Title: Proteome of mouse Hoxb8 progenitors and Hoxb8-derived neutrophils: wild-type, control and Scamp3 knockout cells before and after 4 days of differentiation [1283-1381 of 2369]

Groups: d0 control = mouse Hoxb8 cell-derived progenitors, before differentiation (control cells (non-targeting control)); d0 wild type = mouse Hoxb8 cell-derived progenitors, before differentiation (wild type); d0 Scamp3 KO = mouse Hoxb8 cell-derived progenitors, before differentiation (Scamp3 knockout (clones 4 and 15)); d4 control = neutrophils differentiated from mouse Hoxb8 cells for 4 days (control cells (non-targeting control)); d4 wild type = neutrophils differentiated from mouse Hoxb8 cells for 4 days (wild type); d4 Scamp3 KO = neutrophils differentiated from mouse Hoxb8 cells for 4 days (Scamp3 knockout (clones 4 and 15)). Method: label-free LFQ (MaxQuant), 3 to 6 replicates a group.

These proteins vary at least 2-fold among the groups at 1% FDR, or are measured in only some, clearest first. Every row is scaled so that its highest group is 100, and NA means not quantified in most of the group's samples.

Elp4 (Elongator complex protein 4) [Q9ER73]: d0 control = 88, d0 wild type = 88, d0 Scamp3 KO = 100, d4 control = 34, d4 wild type = 30, d4 Scamp3 KO = 33; Cyfip2 (Cytoplasmic FMR1-interacting protein 2) [Q5SQX6]: d0 control = 46, d0 wild type = 51, d0 Scamp3 KO = 49, d4 control = 100, d4 wild type = 83, d4 Scamp3 KO = 83; Dcaf13 (DDB1- and CUL4-associated factor 13) [Q6PAC3]: d0 control = 100, d0 wild type = 88, d0 Scamp3 KO = 97, d4 control = NA, d4 wild type = NA, d4 Scamp3 KO = 34; Plp2 (Proteolipid protein 2) [Q9R1Q7]: d0 control = NA, d0 wild type = NA, d0 Scamp3 KO = NA, d4 control = 100, d4 wild type = 6, d4 Scamp3 KO = 9; Pdlim5 (PDZ and LIM domain protein 5) [Q8CI51]: d0 control = 31, d0 wild type = 33, d0 Scamp3 KO = 36, d4 control = 71, d4 wild type = 100, d4 Scamp3 KO = 87; Prps1 (Ribose-phosphate pyrophosphokinase 1) [Q9D7G0]: d0 control = 100, d0 wild type = 83, d0 Scamp3 KO = 77, d4 control = 46, d4 wild type = 39, d4 Scamp3 KO = 36; Prpf3 (U4/U6 small nuclear ribonucleoprotein Prp3) [Q922U1]: d0 control = 100, d0 wild type = 86, d0 Scamp3 KO = 72, d4 control = 29, d4 wild type = 47, d4 Scamp3 KO = 36; Tgm2 (Protein-glutamine gamma-glutamyltransferase 2) [P21981]: d0 control = NA, d0 wild type = NA, d0 Scamp3 KO = NA, d4 control = NA, d4 wild type = 100, d4 Scamp3 KO = 26; Cstf2 (Cleavage stimulation factor subunit 2) [Q8BIQ5]: d0 control = 100, d0 wild type = 80, d0 Scamp3 KO = 79, d4 control = 49, d4 wild type = 43, d4 Scamp3 KO = 43; Rps6ka4 (Ribosomal protein S6 kinase alpha-4) [Q9Z2B9]: d0 control = 32, d0 wild type = 45, d0 Scamp3 KO = 31, d4 control = 64, d4 wild type = 68, d4 Scamp3 KO = 100; Gapdh (Glyceraldehyde-3-phosphate dehydrogenase) [P16858]: d0 control = 41, d0 wild type = 43, d0 Scamp3 KO = 40, d4 control = 100, d4 wild type = 77, d4 Scamp3 KO = 68; Dennd10 (DENN domain-containing protein 10) [Q9D8N2]: d0 control = 49, d0 wild type = 44, d0 Scamp3 KO = 49, d4 control = 89, d4 wild type = 86, d4 Scamp3 KO = 100; Pfdn6 (Prefoldin subunit 6) [Q03958]: d0 control = 96, d0 wild type = 84, d0 Scamp3 KO = 100, d4 control = 54, d4 wild type = 61, d4 Scamp3 KO = 40.
Retnlg (Resistin-like gamma) [Q8K426]: d0 control = NA, d0 wild type = NA, d0 Scamp3 KO = NA, d4 control = 87, d4 wild type = 100, d4 Scamp3 KO = 17; Dennd3 (DENN domain-containing protein 3) [A2RT67]: d0 control = NA, d0 wild type = 35, d0 Scamp3 KO = 31, d4 control = 76, d4 wild type = 80, d4 Scamp3 KO = 100; Utrn (Utrophin) [E9Q6R7]: d0 control = 45, d0 wild type = 58, d0 Scamp3 KO = 59, d4 control = 69, d4 wild type = 100, d4 Scamp3 KO = 98; Polr2e (DNA-directed RNA polymerases I, II, and III subunit RPABC1) [Q80UW8]: d0 control = 77, d0 wild type = 99, d0 Scamp3 KO = 100, d4 control = 37, d4 wild type = 37, d4 Scamp3 KO = 40; Tmed3 (Transmembrane emp24 domain-containing protein 3) [Q78IS1]: d0 control = 36, d0 wild type = 29, d0 Scamp3 KO = 36, d4 control = 100, d4 wild type = 57, d4 Scamp3 KO = 94; Bub3 (Mitotic checkpoint protein BUB3) [Q9WVA3]: d0 control = 96, d0 wild type = 97, d0 Scamp3 KO = 100, d4 control = 56, d4 wild type = 51, d4 Scamp3 KO = 48; Ap3m1 (AP-3 complex subunit mu-1) [Q9JKC8]: d0 control = 40, d0 wild type = 46, d0 Scamp3 KO = 43, d4 control = 71, d4 wild type = 81, d4 Scamp3 KO = 100; Slc25a4 (ADP/ATP translocase 1) [P48962]: d0 control = 56, d0 wild type = 45, d0 Scamp3 KO = 76, d4 control = 58, d4 wild type = 31, d4 Scamp3 KO = 100; Septin2 (Septin-2) [P42208]: d0 control = 100, d0 wild type = 89, d0 Scamp3 KO = 88, d4 control = 45, d4 wild type = 55, d4 Scamp3 KO = 44; Snrpe (Small nuclear ribonucleoprotein E) [P62305]: d0 control = 79, d0 wild type = 95, d0 Scamp3 KO = 100, d4 control = 53, d4 wild type = 47, d4 Scamp3 KO = 35; Abcb1a (ATP-dependent translocase ABCB1) [P21447]: d0 control = 42, d0 wild type = 57, d0 Scamp3 KO = 100, d4 control = 40, d4 wild type = 41, d4 Scamp3 KO = 20; Adgrg3 (Adhesion G protein-coupled receptor G3) [Q8R0T6]: d0 control = 38, d0 wild type = 36, d0 Scamp3 KO = 36, d4 control = 91, d4 wild type = 79, d4 Scamp3 KO = 100; Bltp3b (Bridge-like lipid transfer protein family member 3B) [A2RSJ4]: d0 control = NA, d0 wild type = NA, d0 Scamp3 KO = 26, d4 control = 54, d4 wild type = 100, d4 Scamp3 KO = 92.
Dbt (Lipoamide acyltransferase component of branched-chain alpha-keto acid dehydrogenase complex, mitochondrial) [P53395]: d0 control = 71, d0 wild type = 42, d0 Scamp3 KO = 68, d4 control = 71, d4 wild type = 35, d4 Scamp3 KO = 100; Chmp4b (Charged multivesicular body protein 4b) [Q9D8B3]: d0 control = 36, d0 wild type = 36, d0 Scamp3 KO = 37, d4 control = 71, d4 wild type = 100, d4 Scamp3 KO = 59; Msh6 (DNA mismatch repair protein Msh6) [P54276]: d0 control = 100, d0 wild type = 71, d0 Scamp3 KO = 75, d4 control = 78, d4 wild type = 37, d4 Scamp3 KO = 53; Trmt5 (tRNA (guanine(37)-N(1))-methyltransferase) [Q9D0C4]: d0 control = 100, d0 wild type = 70, d0 Scamp3 KO = 65, d4 control = 27, d4 wild type = 35, d4 Scamp3 KO = 33; Glmn (Glomulin) [Q8BZM1]: d0 control = 78, d0 wild type = 71, d0 Scamp3 KO = 100, d4 control = 40, d4 wild type = 34, d4 Scamp3 KO = 32; Kif5b (Kinesin-1 heavy chain) [Q61768]: d0 control = 50, d0 wild type = 45, d0 Scamp3 KO = 49, d4 control = 100, d4 wild type = 96, d4 Scamp3 KO = 76; Stxbp5 (Syntaxin-binding protein 5) [Q8K400]: d0 control = 42, d0 wild type = 39, d0 Scamp3 KO = 37, d4 control = 98, d4 wild type = 100, d4 Scamp3 KO = 85; Cdv3 (Protein CDV3) [Q4VAA2]: d0 control = 89, d0 wild type = 84, d0 Scamp3 KO = 100, d4 control = 44, d4 wild type = 46, d4 Scamp3 KO = 29; Tax1bp1 (Tax1-binding protein 1 homolog) [Q3UKC1]: d0 control = 100, d0 wild type = 61, d0 Scamp3 KO = 84, d4 control = 40, d4 wild type = 35, d4 Scamp3 KO = 39; Zfr (Zinc finger RNA-binding protein) [O88532]: d0 control = 95, d0 wild type = 100, d0 Scamp3 KO = 85, d4 control = 27, d4 wild type = 38, d4 Scamp3 KO = 33; Mrpl15 (Large ribosomal subunit protein uL15m) [Q9CPR5]: d0 control = 100, d0 wild type = 91, d0 Scamp3 KO = 93, d4 control = 48, d4 wild type = 41, d4 Scamp3 KO = 65; Gnas (Guanine nucleotide-binding protein G(s) subunit alpha isoforms short) [P63094]: d0 control = 45, d0 wild type = 45, d0 Scamp3 KO = 49, d4 control = 93, d4 wild type = 81, d4 Scamp3 KO = 100; Nherf1 (Na(+)/H(+) exchange regulatory cofactor NHE-RF1) [P70441]: d0 control = 42, d0 wild type = 45, d0 Scamp3 KO = 39, d4 control = 86, d4 wild type = 100, d4 Scamp3 KO = 67.
Stx11 (Syntaxin-11) [Q9D3G5]: d0 control = NA, d0 wild type = 30, d0 Scamp3 KO = NA, d4 control = 87, d4 wild type = 80, d4 Scamp3 KO = 100; Set (Protein SET) [Q9EQU5]: d0 control = 97, d0 wild type = 100, d0 Scamp3 KO = 93, d4 control = 52, d4 wild type = 67, d4 Scamp3 KO = 39; Pigk (GPI-anchor transamidase) [Q9CXY9]: d0 control = 34, d0 wild type = 41, d0 Scamp3 KO = 42, d4 control = 100, d4 wild type = 58, d4 Scamp3 KO = 74; Dtx3l (E3 ubiquitin-protein ligase DTX3L) [Q3UIR3]: d0 control = 32, d0 wild type = 31, d0 Scamp3 KO = 43, d4 control = 72, d4 wild type = 58, d4 Scamp3 KO = 100; Ramp1 (Receptor activity-modifying protein 1) [Q9WTJ5]: d0 control = 100, d0 wild type = 87, d0 Scamp3 KO = 77, d4 control = 25, d4 wild type = NA, d4 Scamp3 KO = NA; Rida (2-iminobutanoate/2-iminopropanoate deaminase) [P52760]: d0 control = 23, d0 wild type = 40, d0 Scamp3 KO = 34, d4 control = 75, d4 wild type = 100, d4 Scamp3 KO = 61; Cyp51a1 (Lanosterol 14-alpha demethylase) [Q8K0C4]: d0 control = 100, d0 wild type = 65, d0 Scamp3 KO = 83, d4 control = 46, d4 wild type = 19, d4 Scamp3 KO = 42; Tapbpl (Tapasin-related protein) [Q8VD31]: d0 control = 26, d0 wild type = 21, d0 Scamp3 KO = 21, d4 control = 79, d4 wild type = 49, d4 Scamp3 KO = 100; Naga (Alpha-N-acetylgalactosaminidase) [Q9QWR8]: d0 control = 30, d0 wild type = 61, d0 Scamp3 KO = 31, d4 control = 52, d4 wild type = 100, d4 Scamp3 KO = 43; Scaf11 (SR-related CTD-associated factor 11) [E9PZM7]: d0 control = 99, d0 wild type = 87, d0 Scamp3 KO = 100, d4 control = 32, d4 wild type = 47, d4 Scamp3 KO = 36; Plrg1 (Pleiotropic regulator 1) [Q922V4]: d0 control = 93, d0 wild type = 100, d0 Scamp3 KO = 99, d4 control = 37, d4 wild type = 33, d4 Scamp3 KO = 31; Man2b2 (Epididymis-specific alpha-mannosidase) [O54782]: d0 control = 38, d0 wild type = 27, d0 Scamp3 KO = 34, d4 control = 100, d4 wild type = 76, d4 Scamp3 KO = 51; Coasy (Bifunctional coenzyme A synthase) [Q9DBL7]: d0 control = 42, d0 wild type = 56, d0 Scamp3 KO = 53, d4 control = 83, d4 wild type = 100, d4 Scamp3 KO = 99.
Pank4 (4'-phosphopantetheine phosphatase) [Q80YV4]: d0 control = 40, d0 wild type = 37, d0 Scamp3 KO = 46, d4 control = NA, d4 wild type = 99, d4 Scamp3 KO = 100; Srd5a3 (Polyprenal reductase) [Q9WUP4]: d0 control = 19, d0 wild type = 25, d0 Scamp3 KO = 24, d4 control = 37, d4 wild type = 100, d4 Scamp3 KO = 63; Atp5f1b (ATP synthase F(1) complex catalytic subunit beta, mitochondrial) [P56480]: d0 control = 46, d0 wild type = 49, d0 Scamp3 KO = 47, d4 control = 81, d4 wild type = 68, d4 Scamp3 KO = 100; Tgfbi (Transforming growth factor-beta-induced protein ig-h3) [P82198]: d0 control = NA, d0 wild type = NA, d0 Scamp3 KO = 15, d4 control = 100, d4 wild type = 71, d4 Scamp3 KO = 32; Dock8 (Dedicator of cytokinesis protein 8) [Q8C147]: d0 control = 48, d0 wild type = 56, d0 Scamp3 KO = 54, d4 control = 100, d4 wild type = 91, d4 Scamp3 KO = 97; Ndst1 (Bifunctional heparan sulfate N-deacetylase/N-sulfotransferase 1) [Q3UHN9]: d0 control = 27, d0 wild type = NA, d0 Scamp3 KO = 33, d4 control = 67, d4 wild type = 100, d4 Scamp3 KO = 94; Mob4 (MOB-like protein phocein) [Q6PEB6]: d0 control = 35, d0 wild type = 32, d0 Scamp3 KO = 29, d4 control = 100, d4 wild type = 79, d4 Scamp3 KO = 46; Cip2a (Protein CIP2A) [Q8BWY9]: d0 control = 68, d0 wild type = 100, d0 Scamp3 KO = 83, d4 control = 30, d4 wild type = 27, d4 Scamp3 KO = 51; Erh (Enhancer of rudimentary homolog) [P84089]: d0 control = 100, d0 wild type = 89, d0 Scamp3 KO = 93, d4 control = 47, d4 wild type = 64, d4 Scamp3 KO = 41; Rps7 (Small ribosomal subunit protein eS7) [P62082]: d0 control = 82, d0 wild type = 81, d0 Scamp3 KO = 100, d4 control = 67, d4 wild type = 41, d4 Scamp3 KO = 35; Rab22a (Ras-related protein Rab-22A) [P35285]: d0 control = 21, d0 wild type = 29, d0 Scamp3 KO = 26, d4 control = 61, d4 wild type = 64, d4 Scamp3 KO = 100; Nudcd2 (NudC domain-containing protein 2) [Q9CQ48]: d0 control = 81, d0 wild type = 99, d0 Scamp3 KO = 100, d4 control = 44, d4 wild type = 51, d4 Scamp3 KO = 45; Eef1d (Elongation factor 1-delta) [Q80T06]: d0 control = 100, d0 wild type = 89, d0 Scamp3 KO = 92, d4 control = 53, d4 wild type = 62, d4 Scamp3 KO = 40.
Ifitm2 (Interferon-induced transmembrane protein 2) [Q99J93]: d0 control = 43, d0 wild type = 39, d0 Scamp3 KO = 42, d4 control = 74, d4 wild type = 80, d4 Scamp3 KO = 100; Sacm1l (Phosphatidylinositol-3-phosphatase SAC1) [Q9EP69]: d0 control = 41, d0 wild type = 56, d0 Scamp3 KO = 47, d4 control = 73, d4 wild type = 73, d4 Scamp3 KO = 100; Vps4b (Vacuolar protein sorting-associated protein 4B) [P46467]: d0 control = 64, d0 wild type = 50, d0 Scamp3 KO = 49, d4 control = 100, d4 wild type = 80, d4 Scamp3 KO = 82; Eef1b (Elongation factor 1-beta) [O70251]: d0 control = 100, d0 wild type = 96, d0 Scamp3 KO = 92, d4 control = 41, d4 wild type = 57, d4 Scamp3 KO = 40; Bcs1l (Mitochondrial chaperone BCS1) [Q9CZP5]: d0 control = 46, d0 wild type = 41, d0 Scamp3 KO = 46, d4 control = 98, d4 wild type = 54, d4 Scamp3 KO = 100; Tm9sf2 (Transmembrane 9 superfamily member 2) [P58021]: d0 control = 41, d0 wild type = 37, d0 Scamp3 KO = 37, d4 control = 100, d4 wild type = 51, d4 Scamp3 KO = 74; Eif3a (Eukaryotic translation initiation factor 3 subunit A) [P23116]: d0 control = 86, d0 wild type = 87, d0 Scamp3 KO = 100, d4 control = 52, d4 wild type = 57, d4 Scamp3 KO = 46; Sms (Spermine synthase) [P97355]: d0 control = 100, d0 wild type = 81, d0 Scamp3 KO = 84, d4 control = 39, d4 wild type = 34, d4 Scamp3 KO = 30; Kpna3 (Importin subunit alpha-4) [O35344]: d0 control = 84, d0 wild type = 100, d0 Scamp3 KO = 86, d4 control = 40, d4 wild type = 54, d4 Scamp3 KO = 37; Akap10 (A-kinase anchor protein 10, mitochondrial) [O88845]: d0 control = 34, d0 wild type = 35, d0 Scamp3 KO = 46, d4 control = 53, d4 wild type = 79, d4 Scamp3 KO = 100; Pitrm1 (Presequence protease, mitochondrial) [Q8K411]: d0 control = 85, d0 wild type = 100, d0 Scamp3 KO = 79, d4 control = 42, d4 wild type = 38, d4 Scamp3 KO = 42; Abracl (Costars family protein ABRACL) [Q4KML4]: d0 control = 32, d0 wild type = 42, d0 Scamp3 KO = 42, d4 control = 100, d4 wild type = 99, d4 Scamp3 KO = 66; Lactb (Serine beta-lactamase-like protein LACTB, mitochondrial) [Q9EP89]: d0 control = 24, d0 wild type = 23, d0 Scamp3 KO = 38, d4 control = 41, d4 wild type = 43, d4 Scamp3 KO = 100.
Smarcal1 (SWI/SNF-related matrix-associated actin-dependent regulator of chromatin subfamily A-like protein 1) [Q8BJL0]: d0 control = 29, d0 wild type = 20, d0 Scamp3 KO = 30, d4 control = 100, d4 wild type = 59, d4 Scamp3 KO = 74; Cse1l (Exportin-2) [Q9ERK4]: d0 control = 80, d0 wild type = 100, d0 Scamp3 KO = 91, d4 control = 51, d4 wild type = 61, d4 Scamp3 KO = 46; Ints7 (Integrator complex subunit 7) [Q7TQK1]: d0 control = 100, d0 wild type = 83, d0 Scamp3 KO = 87, d4 control = 28, d4 wild type = 30, d4 Scamp3 KO = 29; Ppie (Peptidyl-prolyl cis-trans isomerase E) [Q9QZH3]: d0 control = 100, d0 wild type = 81, d0 Scamp3 KO = 79, d4 control = 34, d4 wild type = 48, d4 Scamp3 KO = 55; Mcee (Methylmalonyl-CoA epimerase, mitochondrial) [Q9D1I5]: d0 control = 27, d0 wild type = 26, d0 Scamp3 KO = 36, d4 control = 80, d4 wild type = 100, d4 Scamp3 KO = 76; Csde1 (Cold shock domain-containing protein E1) [Q91W50]: d0 control = 100, d0 wild type = 93, d0 Scamp3 KO = 94, d4 control = 60, d4 wild type = 38, d4 Scamp3 KO = 72; Tcea1 (Transcription elongation factor A protein 1) [P10711]: d0 control = 100, d0 wild type = 78, d0 Scamp3 KO = 81, d4 control = 51, d4 wild type = 54, d4 Scamp3 KO = 39; Rpl7 (Large ribosomal subunit protein uL30) [P14148]: d0 control = 91, d0 wild type = 78, d0 Scamp3 KO = 100, d4 control = 53, d4 wild type = 42, d4 Scamp3 KO = 51; Rbpms (RNA-binding protein with multiple splicing) [Q9WVB0]: d0 control = 30, d0 wild type = 100, d0 Scamp3 KO = 82, d4 control = NA, d4 wild type = NA, d4 Scamp3 KO = NA; Rcn1 (Reticulocalbin-1) [Q05186]: d0 control = 100, d0 wild type = 60, d0 Scamp3 KO = 60, d4 control = 40, d4 wild type = 38, d4 Scamp3 KO = 38; Pfkm (ATP-dependent 6-phosphofructokinase, muscle type) [P47857]: d0 control = 81, d0 wild type = 100, d0 Scamp3 KO = 79, d4 control = 33, d4 wild type = 40, d4 Scamp3 KO = 31; Klhdc4 (Kelch domain-containing protein 4) [Q921I2]: d0 control = 100, d0 wild type = 79, d0 Scamp3 KO = 94, d4 control = 35, d4 wild type = 61, d4 Scamp3 KO = 23; Ccnh (Cyclin-H) [Q61458]: d0 control = 100, d0 wild type = 83, d0 Scamp3 KO = 92, d4 control = 27, d4 wild type = NA, d4 Scamp3 KO = NA.
Cct4 (T-complex protein 1 subunit delta) [P80315]: d0 control = 92, d0 wild type = 89, d0 Scamp3 KO = 100, d4 control = 51, d4 wild type = 53, d4 Scamp3 KO = 44; Mapk14 (Mitogen-activated protein kinase 14) [P47811]: d0 control = 64, d0 wild type = 52, d0 Scamp3 KO = 48, d4 control = 100, d4 wild type = 99, d4 Scamp3 KO = 82; Sptlc1 (Serine palmitoyltransferase 1) [O35704]: d0 control = 45, d0 wild type = 39, d0 Scamp3 KO = 39, d4 control = 95, d4 wild type = 78, d4 Scamp3 KO = 100; Tbc1d2b (TBC1 domain family member 2B) [Q3U0J8]: d0 control = 39, d0 wild type = NA, d0 Scamp3 KO = 28, d4 control = 86, d4 wild type = 84, d4 Scamp3 KO = 100; Topbp1 (DNA topoisomerase 2-binding protein 1) [Q6ZQF0]: d0 control = 87, d0 wild type = 86, d0 Scamp3 KO = 100, d4 control = 36, d4 wild type = NA, d4 Scamp3 KO = 30; Mindy1 (Ubiquitin carboxyl-terminal hydrolase MINDY-1) [Q76LS9]: d0 control = 25, d0 wild type = 30, d0 Scamp3 KO = 26, d4 control = 58, d4 wild type = 100, d4 Scamp3 KO = 80; Pgm1 (Phosphoglucomutase-1) [Q9D0F9]: d0 control = 53, d0 wild type = 40, d0 Scamp3 KO = 50, d4 control = 100, d4 wild type = 95, d4 Scamp3 KO = 78; Cdk5 (Cyclin-dependent kinase 5) [P49615]: d0 control = 26, d0 wild type = 37, d0 Scamp3 KO = 43, d4 control = 89, d4 wild type = 74, d4 Scamp3 KO = 100.